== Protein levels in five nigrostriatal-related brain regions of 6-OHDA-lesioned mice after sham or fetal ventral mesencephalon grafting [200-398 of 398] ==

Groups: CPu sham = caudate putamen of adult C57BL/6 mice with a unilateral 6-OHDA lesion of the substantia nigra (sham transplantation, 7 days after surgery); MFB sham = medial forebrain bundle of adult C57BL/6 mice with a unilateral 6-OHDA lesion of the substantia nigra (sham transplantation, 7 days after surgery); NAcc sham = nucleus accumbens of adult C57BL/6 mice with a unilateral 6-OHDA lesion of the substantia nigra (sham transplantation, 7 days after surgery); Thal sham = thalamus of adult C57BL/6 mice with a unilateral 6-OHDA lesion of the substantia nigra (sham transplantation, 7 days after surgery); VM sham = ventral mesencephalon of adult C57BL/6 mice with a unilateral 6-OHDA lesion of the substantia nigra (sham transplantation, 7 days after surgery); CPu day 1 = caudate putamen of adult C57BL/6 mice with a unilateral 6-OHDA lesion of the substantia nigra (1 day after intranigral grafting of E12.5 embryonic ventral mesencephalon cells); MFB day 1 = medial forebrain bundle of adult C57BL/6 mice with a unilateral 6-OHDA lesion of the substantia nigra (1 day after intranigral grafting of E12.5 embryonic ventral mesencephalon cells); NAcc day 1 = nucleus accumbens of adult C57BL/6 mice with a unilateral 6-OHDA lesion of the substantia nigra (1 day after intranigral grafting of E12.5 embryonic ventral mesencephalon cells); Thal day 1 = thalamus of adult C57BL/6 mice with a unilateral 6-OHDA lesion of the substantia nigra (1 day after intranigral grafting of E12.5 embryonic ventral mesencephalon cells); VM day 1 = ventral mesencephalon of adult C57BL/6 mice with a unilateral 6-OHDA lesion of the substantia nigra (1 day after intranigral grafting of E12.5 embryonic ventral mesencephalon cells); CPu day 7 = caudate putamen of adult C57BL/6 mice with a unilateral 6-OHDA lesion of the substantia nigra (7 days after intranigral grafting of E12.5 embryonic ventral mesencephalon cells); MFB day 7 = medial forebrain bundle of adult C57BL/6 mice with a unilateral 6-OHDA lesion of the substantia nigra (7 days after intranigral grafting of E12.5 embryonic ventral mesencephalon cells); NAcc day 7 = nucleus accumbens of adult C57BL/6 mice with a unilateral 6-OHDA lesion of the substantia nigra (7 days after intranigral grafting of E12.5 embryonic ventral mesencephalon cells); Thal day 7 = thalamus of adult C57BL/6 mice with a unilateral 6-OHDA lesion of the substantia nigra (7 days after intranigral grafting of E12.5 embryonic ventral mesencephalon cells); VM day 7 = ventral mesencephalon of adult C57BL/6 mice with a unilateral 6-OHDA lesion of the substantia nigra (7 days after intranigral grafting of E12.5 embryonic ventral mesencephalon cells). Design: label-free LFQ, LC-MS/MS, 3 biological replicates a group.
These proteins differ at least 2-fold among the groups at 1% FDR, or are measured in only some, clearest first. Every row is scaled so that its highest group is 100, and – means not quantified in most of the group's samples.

gene,description,CPu sham,MFB sham,NAcc sham,Thal sham,VM sham,CPu day 1,MFB day 1,NAcc day 1,Thal day 1,VM day 1,CPu day 7,MFB day 7,NAcc day 7,Thal day 7,VM day 7
Fth1,Ferritin heavy chain,69,78,45,55,100,53,–,25,37,43,41,–,34,37,55
Aldh1a1,Aldehyde dehydrogenase 1A1,45,42,35,77,88,79,40,37,71,100,44,42,70,70,95
Prrt2,Proline-rich transmembrane protein 2,100,52,67,80,47,82,62,51,99,47,84,64,64,96,48
Nckap1,Nck-associated protein 1,100,58,73,76,52,98,56,68,70,50,91,68,83,79,58
Rida,2-iminobutanoate/2-iminopropanoate deaminase,60,93,53,52,100,58,73,49,64,89,56,92,47,61,88
Cbr3,Carbonyl reductase [NADPH] 3,100,53,84,86,61,75,–,58,–,44,65,–,62,–,39
Msn,Moesin,75,49,49,56,99,86,47,60,58,85,81,56,59,67,100
Fbxl16,F-box/LRR-repeat protein 16,97,35,62,41,–,97,–,47,42,–,100,42,67,–,–
Dmtn,Dematin,100,42,72,51,51,68,58,74,67,67,96,56,75,65,62
Fnbp1,Formin-binding protein 1,36,47,39,39,44,55,87,50,65,69,83,68,80,92,100
Akap12,A-kinase anchor protein 12,–,77,46,52,71,–,75,66,51,81,51,100,–,78,84
Slc1a3,Excitatory amino acid transporter 1,71,92,100,44,68,71,92,93,51,56,49,76,74,48,56
Camk2g,Calcium/calmodulin-dependent protein kinase type II subunit gamma,56,78,47,98,87,51,75,61,100,78,47,86,45,93,65
Hmgb1,High mobility group protein B1,58,50,60,65,100,40,46,49,51,61,52,43,49,47,58
Grm3,Metabotropic glutamate receptor 3,100,33,69,76,32,80,–,50,63,–,100,41,61,–,–
Me3,"NADP-dependent malic enzyme, mitochondrial",80,–,30,38,39,83,–,31,48,–,100,–,36,40,38
Epn1,Epsin-1,100,65,84,67,64,54,52,49,62,34,55,41,54,50,31
Ndrg1,Protein NDRG1,64,74,53,88,100,42,57,32,41,78,44,82,48,71,84
Vcl,Vinculin,48,51,41,48,100,52,60,45,49,94,42,44,44,57,97
Atp2b4,Plasma membrane calcium-transporting ATPase 4,62,61,74,53,42,45,78,77,55,55,50,66,100,51,59
Mog,Myelin-oligodendrocyte glycoprotein,72,80,38,86,95,64,67,47,93,99,72,91,46,92,100
Pcbp1,Poly(rC)-binding protein 1,100,99,98,90,99,64,75,80,69,63,56,70,57,58,48
Skp1,S-phase kinase-associated protein 1,100,79,97,85,70,63,50,60,56,49,53,31,58,72,49
Slc12a2,Solute carrier family 12 member 2,49,66,43,71,68,44,59,51,89,88,50,54,46,89,100
Myo1d,Unconventional myosin-Id,64,73,37,74,100,48,60,36,79,88,59,70,41,74,100
Wasf1,Actin-binding protein WASF1,83,36,53,44,–,91,37,57,–,–,100,–,98,54,–
Rhog,Rho-related GTP-binding protein RhoG,72,70,40,80,91,53,57,43,77,86,68,74,50,95,100
Necab2,N-terminal EF-hand calcium-binding protein 2,100,–,58,28,49,78,–,64,35,69,78,35,64,–,64
Rgs6,Regulator of G-protein signaling 6,59,65,–,98,78,52,53,–,89,66,60,69,47,100,70
Chchd3,MICOS complex subunit Mic19,79,72,76,80,46,100,76,81,82,76,89,74,78,78,67
Rcn2,Reticulocalbin-2,48,82,68,73,97,52,100,66,91,91,49,82,72,84,92
Pgrmc1,Membrane-associated progesterone receptor component 1,68,100,82,47,87,61,60,59,41,70,65,83,88,48,81
Ccdc136,Coiled-coil domain-containing protein 136,–,33,–,100,–,–,49,–,83,–,–,–,–,94,–
Gpd1,"Glycerol-3-phosphate dehydrogenase [NAD(+)], cytoplasmic",61,41,37,100,75,91,55,50,93,65,76,54,56,94,72
Bcas1,Breast carcinoma-amplified sequence 1 homolog,63,61,33,91,100,53,55,32,74,93,54,44,33,83,58
Cacna2d2,Voltage-dependent calcium channel subunit alpha-2/delta-2,57,96,97,39,–,62,100,100,–,–,–,72,75,–,–
Gnb5,Guanine nucleotide-binding protein subunit beta-5,95,70,64,100,47,84,62,61,79,63,90,57,66,89,59
Capn2,Calpain-2 catalytic subunit,39,62,50,69,77,28,68,76,85,85,45,72,66,59,100
Dnajc5,DnaJ homolog subfamily C member 5,89,70,100,74,44,94,73,83,86,57,87,65,93,89,63
Cdh2,Cadherin-2,70,60,61,96,66,60,57,62,97,53,65,59,62,100,50
Palm,Paralemmin-1,100,76,87,76,64,85,68,68,56,61,76,49,78,64,51
Qdpr,Dihydropteridine reductase,88,97,71,100,91,45,64,62,75,80,55,63,40,60,66
Ncdn,Neurochondrin,95,68,84,70,49,100,66,77,68,57,99,68,94,73,69
Btbd17,BTB/POZ domain-containing protein 17,44,41,40,100,39,52,–,–,73,49,–,63,–,99,–
Hspa2,Heat shock-related 70 kDa protein 2,100,44,52,47,64,78,44,50,–,49,52,48,50,32,42
Tsn,Translin,57,86,80,83,92,49,100,94,73,83,59,78,72,65,79
Atp6v1g2,V-type proton ATPase subunit G 2,86,86,91,100,64,71,65,66,77,59,59,64,63,64,42
Pea15,Astrocytic phosphoprotein PEA-15,65,78,97,53,86,43,52,63,43,65,65,68,100,64,86
Ncs1,Neuronal calcium sensor 1,78,67,100,88,52,97,83,84,99,57,72,70,87,96,47
Atp6v1g1,V-type proton ATPase subunit G 1,52,84,100,87,54,41,87,96,69,81,65,74,74,63,69
Gsn,Gelsolin,70,47,43,59,87,73,50,47,68,95,65,60,54,63,100
Acadl,"Long-chain specific acyl-CoA dehydrogenase, mitochondrial",48,73,80,61,100,49,67,75,67,79,46,74,60,66,57
Tspan7,Tetraspanin-7,99,80,100,92,70,69,64,69,55,57,60,44,43,49,41
Septin2,Septin-2,56,52,48,61,82,64,44,52,59,90,73,59,56,53,100
Fus,RNA-binding protein FUS,91,90,100,87,73,86,60,75,65,59,68,54,59,55,47
Slc2a3,"Solute carrier family 2, facilitated glucose transporter member 3",85,80,100,82,59,76,59,72,61,53,60,61,65,51,47
Gaa,Lysosomal alpha-glucosidase,56,100,80,45,96,–,87,81,–,74,47,86,66,45,73
Nefm,Neurofilament medium polypeptide,54,55,28,53,100,57,44,29,52,79,62,62,25,50,55
Lxn,Latexin,63,65,59,47,66,50,59,58,45,89,53,61,54,46,100
Mrps31,Small ribosomal subunit protein mS31,–,–,–,–,37,–,43,34,75,–,100,88,51,61,58
Jam3,Junctional adhesion molecule C,56,58,38,71,67,61,63,50,71,90,81,78,73,83,100
Pex5l,PEX5-related protein,47,66,40,83,60,–,55,46,100,70,36,52,–,100,76
Nrcam,Neuronal cell adhesion molecule,99,81,94,80,46,93,84,99,92,75,100,88,92,88,75
Fabp5,Fatty acid-binding protein 5,57,69,55,70,100,47,67,53,64,85,52,65,54,63,77
Ndufab1,"Acyl carrier protein, mitochondrial",100,73,90,–,70,58,–,53,55,–,45,44,–,43,39
Mcu,"Calcium uniporter protein, mitochondrial",70,40,60,51,–,100,–,53,52,–,63,–,65,56,44
Osbpl1a,Oxysterol-binding protein-related protein 1,56,45,37,73,80,77,76,61,98,–,59,70,–,100,82
Lmna,Prelamin-A/C,53,73,68,69,92,59,67,57,71,100,44,71,80,89,97
Park7,Parkinson disease protein 7 homolog,71,81,95,94,100,67,59,59,55,72,45,60,49,49,65
Pafah1b3,Platelet-activating factor acetylhydrolase IB subunit alpha1,–,87,63,38,50,–,100,64,–,93,–,90,–,–,90
Sh3bgrl3,SH3 domain-binding glutamic acid-rich-like protein 3,100,59,86,48,45,73,64,69,60,61,84,70,80,57,66
Ank1,Ankyrin-1,41,53,32,46,50,41,48,63,57,100,58,51,59,60,95
Flna,Filamin-A,37,–,–,–,100,34,–,–,–,69,39,–,–,38,80
Atp5mf,"ATP synthase F(0) complex subunit f, mitochondrial",100,78,79,86,90,54,48,56,60,56,49,43,44,49,44
Idh1,Isocitrate dehydrogenase [NADP] cytoplasmic,60,83,72,61,86,56,100,85,74,87,49,85,64,68,92
Calb1,Calbindin,97,59,72,57,95,100,80,46,38,52,95,51,78,51,72
Cat,Catalase,49,71,55,55,100,–,78,–,–,89,–,74,–,–,90
Slc4a10,Sodium-driven chloride bicarbonate exchanger,45,70,59,100,43,50,55,57,73,–,43,–,62,80,–
Stum,Protein stum homolog,–,–,80,–,34,–,–,66,–,–,–,56,100,–,–
Cpe,Carboxypeptidase E,40,79,100,77,47,44,85,94,62,61,43,76,76,48,70
Nudt3,Diphosphoinositol polyphosphate phosphohydrolase 1,100,64,69,95,55,55,55,50,57,50,63,59,60,54,47
Acsf2,"Medium-chain acyl-CoA ligase ACSF2, mitochondrial",52,81,72,72,95,47,71,77,63,91,53,75,65,70,100
Crip2,Cysteine-rich protein 2,88,–,100,87,74,94,47,75,74,66,96,63,79,79,–
Ppp1r14a,Protein phosphatase 1 regulatory subunit 14A,60,43,29,69,92,49,–,–,54,96,41,60,–,58,100
Dgkb,Diacylglycerol kinase beta,99,35,40,–,51,85,–,48,–,–,100,–,61,–,–
Pld3,5'-3' exonuclease PLD3,59,50,48,–,44,64,51,44,44,–,100,43,52,–,–
Rps18,Small ribosomal subunit protein uS13,79,71,77,73,100,59,59,67,70,85,47,62,56,61,76
Gsto1,Glutathione S-transferase omega-1,61,97,100,49,75,–,96,91,64,–,57,87,77,53,74
Gucy1a1,Guanylate cyclase soluble subunit alpha-1,56,40,100,–,–,–,59,–,–,–,–,–,–,–,–
Sptb,"Spectrin beta chain, erythrocytic",95,46,57,43,88,100,47,62,48,72,94,51,53,45,61
Septin9,Septin-9,70,46,62,100,47,64,63,57,85,51,80,56,71,82,56
Psap,Prosaposin,63,75,66,82,39,62,100,84,85,77,60,84,76,79,69
Lamp5,Lysosome-associated membrane glycoprotein 5,–,37,100,–,–,–,–,72,–,46,–,55,85,–,57
Sh3gl3,Endophilin-A3,53,80,100,47,66,49,80,94,56,68,42,73,73,–,45
Cryab,Alpha-crystallin B chain,59,86,55,75,100,41,66,54,76,62,–,71,–,73,68
Sfxn3,Sideroflexin-3,90,47,55,61,48,100,44,58,60,48,99,52,72,62,56
Gprin1,G protein-regulated inducer of neurite outgrowth 1,31,56,65,40,42,45,77,100,52,65,47,79,98,40,71
Gstz1,Maleylacetoacetate isomerase,48,100,81,77,83,–,68,–,64,68,–,74,65,62,–
Farsb,Phenylalanine--tRNA ligase beta subunit,36,59,47,54,61,43,100,68,–,64,51,56,–,68,96
Hadha,"Trifunctional enzyme subunit alpha, mitochondrial",44,69,64,69,100,42,71,68,66,79,39,62,48,61,73
Iqsec2,IQ motif and SEC7 domain-containing protein 2,55,–,70,45,–,52,45,56,–,–,100,–,–,–,–
Cpne6,Copine-6,93,57,97,41,68,91,61,79,56,73,78,–,100,–,71
Gng3,Guanine nucleotide-binding protein G(I)/G(S)/G(O) subunit gamma-3,100,85,89,–,74,76,77,62,67,–,61,56,54,–,42
Iqsec3,IQ motif and SEC7 domain-containing protein 3,–,87,85,70,39,–,75,100,–,87,59,89,68,–,58
Cul5,Cullin-5,80,71,64,84,100,59,51,56,48,57,69,54,72,61,63
Nptx1,Neuronal pentraxin-1,50,–,41,100,–,–,–,–,70,–,–,–,–,73,–
Psmc2,26S proteasome regulatory subunit 7,68,79,72,71,38,90,80,77,82,88,82,100,88,92,90
Dpp10,Inactive dipeptidyl peptidase 10,72,82,79,78,58,72,98,81,76,47,81,75,100,88,61
Syngr1,Synaptogyrin-1,96,89,83,100,53,92,74,72,73,55,84,75,76,71,41
Gpr158,Metabotropic glycine receptor,100,49,74,53,43,82,43,53,54,53,87,52,66,–,54
Gng12,Guanine nucleotide-binding protein G(I)/G(S)/G(O) subunit gamma-12,53,51,40,100,36,26,–,–,36,–,–,–,–,–,–
Rock2,Rho-associated protein kinase 2,86,61,59,63,69,100,50,60,71,61,70,60,70,81,70
Cacng8,Voltage-dependent calcium channel gamma-8 subunit,95,43,77,–,–,–,–,79,–,–,–,–,100,–,–
Ina,Alpha-internexin,80,73,42,78,99,70,72,47,84,100,93,90,37,77,74
Adam22,Disintegrin and metalloproteinase domain-containing protein 22,64,70,78,59,47,54,83,68,70,68,84,100,76,73,67
Sh3bgrl,Adapter Sh3bgrl,–,72,97,50,99,–,85,100,–,92,–,76,87,–,99
Ppp1r2,Protein phosphatase inhibitor 2,75,–,91,39,–,84,–,69,–,–,–,–,100,–,–
Etfa,"Electron transfer flavoprotein subunit alpha, mitochondrial",46,72,65,70,100,62,66,76,70,92,68,60,65,69,92
Plp1,Myelin proteolipid protein,71,74,48,88,97,70,74,60,89,100,75,98,62,93,94
H1-0,Histone H1.0,36,–,–,47,100,–,–,–,–,–,–,–,–,41,–
Ndufa7,NADH dehydrogenase [ubiquinone] 1 alpha subcomplex subunit 7,85,–,96,100,76,–,47,–,–,74,–,–,–,–,–
Rap1a,Ras-related protein Rap-1A,–,79,70,100,85,–,51,57,46,67,–,66,–,–,–
Ntrk2,BDNF/NT-3 growth factors receptor,49,64,48,–,–,59,90,59,72,–,–,100,–,75,–
Eci1,"Enoyl-CoA delta isomerase 1, mitochondrial",56,78,74,66,100,55,76,82,91,82,50,79,57,62,81
Baiap3,BAI1-associated protein 3,–,100,47,–,59,–,91,68,–,52,–,64,–,–,–
Icam5,Intercellular adhesion molecule 5,100,–,39,–,–,68,–,–,–,–,72,–,49,–,–
Arpc3,Actin-related protein 2/3 complex subunit 3,88,60,100,72,56,66,54,77,60,48,70,53,69,47,54
Cplx1,Complexin-1,54,66,71,100,50,53,43,66,78,56,63,48,42,73,43
Nap1l5,Nucleosome assembly protein 1-like 5,–,68,41,–,56,–,100,71,–,53,–,55,–,–,–
Ahsg,Alpha-2-HS-glycoprotein,–,–,–,–,88,–,43,–,–,100,–,–,–,–,73
Cpne5,Copine-5,84,–,66,–,–,96,–,51,–,–,100,–,78,–,–
Kpna4,Importin subunit alpha-3,55,54,–,40,58,57,74,75,48,100,76,–,73,48,60
Tmem30a,Cell cycle control protein 50A,70,83,90,51,44,48,80,89,54,74,62,83,100,50,73
Cyld,Ubiquitin carboxyl-terminal hydrolase CYLD,80,–,46,45,–,100,–,–,–,–,98,–,–,–,–
Gabbr1,Gamma-aminobutyric acid type B receptor subunit 1,45,39,–,100,–,–,–,–,68,–,–,–,–,78,–
Scamp5,Secretory carrier-associated membrane protein 5,94,71,84,72,53,100,80,80,74,60,85,78,89,79,–
Serpinb1a,Leukocyte elastase inhibitor A,51,50,48,70,73,51,–,53,76,78,52,65,–,84,100
Rasal1,RasGAP-activating-like protein 1,63,48,77,96,47,53,57,68,95,53,75,68,81,100,55
Ca14,Carbonic anhydrase 14,46,–,–,–,100,–,–,–,–,90,–,–,–,–,88
Hadhb,"Trifunctional enzyme subunit beta, mitochondrial",53,79,74,82,100,66,73,70,77,90,45,73,55,76,90
Hap1,Huntingtin-associated protein 1,–,100,53,–,85,–,98,65,–,–,–,73,45,–,50
Lasp1,LIM and SH3 domain protein 1,74,83,100,95,67,63,66,74,75,55,56,61,65,69,46
Ermn,Ermin,76,68,43,82,76,90,55,48,85,100,68,84,59,77,74
Mapk10,Mitogen-activated protein kinase 10,100,–,62,80,49,–,–,–,63,–,–,–,–,64,50
Smap,Small acidic protein,100,45,69,–,–,–,–,–,–,–,–,–,–,–,–
Ttyh1,Protein tweety homolog 1,72,65,48,75,71,71,100,82,93,81,81,82,70,87,79
mt-Nd2,NADH-ubiquinone oxidoreductase chain 2,89,100,85,99,79,–,82,53,78,–,94,49,–,78,62
Cox6c,Cytochrome c oxidase subunit 6C,63,48,60,46,51,100,53,83,53,58,71,71,66,58,58
Ptpn5,Tyrosine-protein phosphatase non-receptor type 5,88,–,66,–,48,84,–,–,–,–,100,–,59,–,–
Slc8a1,Sodium/calcium exchanger 1,44,50,65,100,50,51,67,50,–,46,–,58,51,–,45
Epha4,Ephrin type-A receptor 4,100,–,58,–,–,99,–,–,48,–,83,–,–,–,–
Clic4,Chloride intracellular channel protein 4,84,93,52,96,100,60,49,63,67,79,56,74,60,72,–
Mecp2,Methyl-CpG-binding protein 2,–,58,47,71,100,–,–,51,45,96,–,–,78,68,–
Nbea,Neurobeachin,100,54,57,65,71,90,55,62,64,55,83,47,61,59,67
Cygb,Cytoglobin,60,–,71,–,67,–,91,70,–,–,48,96,–,–,100
Mob4,MOB-like protein phocein,92,54,61,55,49,100,55,65,53,57,94,49,72,–,–
Madd,MAP kinase-activating death domain protein,78,59,85,100,50,78,60,76,76,66,80,71,69,95,73
Akr1b1,Aldo-keto reductase family 1 member B1,78,73,90,50,47,71,72,100,52,62,70,47,69,46,58
Csnk2b,Casein kinase II subunit beta,98,100,97,88,75,73,60,85,50,–,81,91,80,74,67
Cd81,CD81 antigen,69,87,79,100,55,66,68,56,67,81,62,87,49,73,64
Mtfr1l,Mitochondrial fission regulator 1-like,56,58,71,64,78,85,51,59,66,64,–,41,100,–,82
Mecr,"Enoyl-[acyl-carrier-protein] reductase, mitochondrial",100,76,47,76,89,–,–,–,–,–,–,–,–,–,–
Cyria,CYFIP-related Rac1 interactor A,89,–,63,53,50,90,–,66,–,–,100,–,–,–,–
Gcsh,"Glycine cleavage system H protein, mitochondrial",60,100,77,89,81,–,64,56,–,–,–,–,–,–,–
Smpd3,Sphingomyelin phosphodiesterase 3,80,–,52,–,–,94,–,–,–,–,100,–,–,–,–
Pzp,Pregnancy zone protein,–,–,–,–,100,–,–,–,–,54,–,–,–,–,53
Pllp,Plasmolipin,–,95,57,99,–,–,70,72,90,96,84,100,71,88,93
Ndufb8,"NADH dehydrogenase [ubiquinone] 1 beta subcomplex subunit 8, mitochondrial",100,82,63,91,70,–,–,65,57,57,–,68,45,–,–
Th,Tyrosine 3-monooxygenase,–,–,33,–,–,52,–,50,–,43,100,–,86,–,67
Ppp1ca,Serine/threonine-protein phosphatase PP1-alpha catalytic subunit,91,–,67,–,–,78,–,–,–,–,100,–,–,–,–
Rab1a,Ras-related protein Rab-1A,–,98,96,100,–,–,82,88,62,71,67,69,84,65,67
Fkbp2,Peptidyl-prolyl cis-trans isomerase FKBP2,72,100,91,78,97,67,–,–,–,86,–,–,–,–,82
Ppp1cc,Serine/threonine-protein phosphatase PP1-gamma catalytic subunit,88,–,76,60,69,–,76,87,78,77,100,–,92,86,71
Hnrnpa1,Heterogeneous nuclear ribonucleoprotein A1,90,98,98,66,100,–,–,–,–,–,–,–,–,–,–
Rpl23,Large ribosomal subunit protein uL14,–,100,95,89,93,–,–,–,–,82,–,77,–,69,–
Prkcd,Protein kinase C delta type,–,–,–,81,–,67,–,–,94,–,–,–,–,100,–
Prnp,Major prion protein,79,73,100,64,–,–,–,–,–,–,–,–,–,–,–
Myh11,Myosin-11,–,–,–,–,76,–,–,–,–,100,–,–,–,–,–
Pdhx,"Pyruvate dehydrogenase protein X component, mitochondrial",81,84,100,99,86,66,69,78,92,78,76,65,77,–,–
Plppr4,Phospholipid phosphatase-related protein type 4,64,–,65,–,–,82,74,91,68,–,96,78,100,77,80
Gpx4,Phospholipid hydroperoxide glutathione peroxidase GPX4,97,100,87,95,–,–,84,73,–,92,75,78,–,–,–
Ube2l3,Ubiquitin-conjugating enzyme E2 L3,87,70,–,87,94,90,81,86,–,84,74,100,84,72,98
Dtd1,D-aminoacyl-tRNA deacylase 1,–,–,85,83,73,100,97,–,–,88,97,91,96,88,94
Ndufa13,NADH dehydrogenase [ubiquinone] 1 alpha subcomplex subunit 13,86,93,100,87,92,85,73,–,87,81,82,–,73,84,73
Sv2c,Synaptic vesicle glycoprotein 2C,74,–,84,–,–,65,–,80,–,–,75,79,100,–,–
Clta,Clathrin light chain A,97,82,100,84,–,94,84,91,85,79,94,86,95,80,77
Dst,Dystonin,–,–,–,–,100,–,–,82,–,–,–,80,–,–,–
Slc6a9,Sodium- and chloride-dependent glycine transporter 1,–,–,–,79,–,–,89,–,–,100,–,–,–,89,–
Cnrip1,CB1 cannabinoid receptor-interacting protein 1,90,96,99,100,–,76,88,–,–,–,–,97,89,87,–
Rnf213,E3 ubiquitin-protein ligase RNF213,–,–,–,–,85,87,97,–,84,–,–,100,88,–,–
Cox6a1,"Cytochrome c oxidase subunit 6A1, mitochondrial",–,93,–,–,84,100,–,–,82,–,–,–,–,90,–
Hip1,Huntingtin-interacting protein 1,–,–,–,–,–,–,100,–,–,89,80,89,85,84,86
Tagln,Transgelin,–,–,–,–,100,–,–,–,–,–,–,–,–,–,92
Tanc2,Protein TANC2,–,–,96,–,100,–,98,–,–,94,–,–,–,87,–
Ndufb1,NADH dehydrogenase [ubiquinone] 1 beta subcomplex subunit 1,–,89,–,–,–,100,–,–,–,–,–,–,–,–,–
Txn,Thioredoxin,–,–,–,–,–,–,–,–,–,–,–,100,94,–,–
Me2,"NAD-dependent malic enzyme, mitochondrial",100,–,–,–,–,100,–,–,–,–,99,–,–,–,–
Shank1,SH3 and multiple ankyrin repeat domains protein 1,–,–,–,100,–,–,–,–,–,–,–,–,–,–,–
Ctif,CBP80/20-dependent translation initiation factor,–,–,–,100,–,–,–,–,–,–,–,–,–,–,–